**Anionic phospholipids and sulfatides in entorhinal and visual cortex of aged APOE3/3, APOE3/4 and APOE4/4 mice**

Male targeted-replacement mice carrying human APOE3/3, APOE3/4 or APOE4/4 in place of mouse Apoe were aged to 14-15 months. The entorhinal cortex, one of the first regions hit in Alzheimer's disease, and the primary visual cortex, which is affected late, were dissected and extracted with MTBE/methanol. Lipids were quantified by targeted multiple-reaction monitoring in reverse-phase negative mode. APOE4 is the main genetic risk factor for late-onset Alzheimer's disease.

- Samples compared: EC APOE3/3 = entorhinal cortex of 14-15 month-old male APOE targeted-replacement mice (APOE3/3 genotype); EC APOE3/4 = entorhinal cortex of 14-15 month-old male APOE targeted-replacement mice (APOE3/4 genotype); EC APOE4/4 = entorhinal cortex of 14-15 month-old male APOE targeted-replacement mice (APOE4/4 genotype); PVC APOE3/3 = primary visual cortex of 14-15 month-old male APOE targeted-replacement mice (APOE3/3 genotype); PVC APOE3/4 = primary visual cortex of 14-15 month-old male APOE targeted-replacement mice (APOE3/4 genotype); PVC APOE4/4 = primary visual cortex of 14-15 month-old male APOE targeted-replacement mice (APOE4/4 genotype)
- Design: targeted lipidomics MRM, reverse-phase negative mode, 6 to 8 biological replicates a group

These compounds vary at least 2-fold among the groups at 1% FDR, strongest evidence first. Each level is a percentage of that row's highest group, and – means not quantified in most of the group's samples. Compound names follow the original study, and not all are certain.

| Name | EC APOE3/3 | EC APOE3/4 | EC APOE4/4 | PVC APOE3/3 | PVC APOE3/4 | PVC APOE4/4 |
| --- | --- | --- | --- | --- | --- | --- |
| NAPS 38:4 | 12 | 15 | 25 | 45 | 62 | 100 |
| PA 36:1 | 16 | 19 | 27 | 86 | 100 | 80 |
| PA 36:2 | 18 | 23 | 28 | 76 | 100 | 78 |
| PI 34:1 | 33 | 44 | 42 | 94 | 92 | 100 |
| PA 36:0 | 17 | 21 | 27 | 89 | 100 | 70 |
| SHexCer 26:1;O | 23 | 28 | 31 | 84 | 100 | 76 |
| SHexCer 24:0 | 24 | 29 | 35 | 72 | 89 | 100 |
| PI 36:1 | 31 | 32 | 35 | 72 | 87 | 100 |
| SHexCer 26:0;O | 25 | 27 | 31 | 85 | 99 | 100 |
| SHexCer 22:0 | 23 | 27 | 38 | 70 | 88 | 100 |
| SHexCer 24:0;O | 27 | 33 | 36 | 90 | 100 | 94 |
| PA 40:5 | 28 | 37 | 43 | 97 | 100 | 67 |
| PA 38:2 | 23 | 29 | 34 | 87 | 100 | 91 |
| NAPS 36:1 | 25 | 23 | 38 | 72 | 87 | 100 |
| SHexCer 22:0;O | 30 | 36 | 38 | 86 | 100 | 94 |
| SHexCer 24:1;O | 31 | 37 | 35 | 96 | 100 | 91 |
| PA 34:1 | 25 | 29 | 34 | 79 | 100 | 76 |
| SHexCer 22:1;O | 32 | 40 | 45 | 90 | 99 | 100 |
| PE P-38:2 | 24 | 25 | 32 | 87 | 93 | 100 |
| SHexCer 26:1 | 27 | 30 | 34 | 84 | 100 | 97 |
| SHexCer 24:1 | 30 | 36 | 39 | 84 | 99 | 100 |
| NAPS 36:0 | 14 | 21 | 23 | 64 | 78 | 100 |
| PA 38:1 | 24 | 24 | 35 | 100 | 100 | 75 |
| PE P-36:2 | 35 | 45 | 41 | 93 | 100 | 96 |
| SHexCer 26:0 | 33 | 39 | 38 | 90 | 100 | 90 |
| PA 32:1 | 33 | 38 | 43 | 75 | 93 | 100 |
| SHexCer 20:0 | 32 | 37 | 48 | 85 | 99 | 100 |
| PA 34:2 | 34 | 36 | 43 | 82 | 100 | 87 |
| BMP 38:4 | 37 | 66 | 100 | 27 | 35 | 31 |
| PI 40:6 | 33 | 42 | 44 | 97 | 100 | 79 |
| PS 38:1 | 32 | 38 | 55 | 78 | 100 | 96 |
| NAPS 38:3 | 25 | 26 | 39 | 73 | 71 | 100 |
| GM3 16:0 | 69 | 100 | 81 | 21 | 37 | 39 |
| LPE P-18:1 | 37 | 37 | 54 | 75 | 97 | 100 |
| NAPS 36:2 | 26 | 30 | 51 | 85 | 100 | 89 |
| PS 32:1 | 72 | 100 | 83 | 38 | 57 | 71 |
| NAPS 38:2 | 30 | 30 | 44 | 37 | 53 | 100 |
| NAPS 40:4 | 36 | 42 | 32 | 51 | 79 | 100 |
| BMP 36:0 | 44 | 60 | 100 | 42 | 60 | 53 |
| GM3 18:0 | 59 | 85 | 100 | 43 | 49 | 50 |

Sulfatides, ethanolamine plasmalogens and several phosphatidic acid and phosphatidylinositol species run about two- to fivefold higher in visual cortex than in entorhinal cortex in every genotype. Sulfatides and plasmalogens are myelin lipids, so part of this regional difference may reflect how much white matter each dissection contained. In entorhinal cortex the lysosomal lipid BMP 38:4 rises stepwise with APOE4 dose, but it stays flat in visual cortex.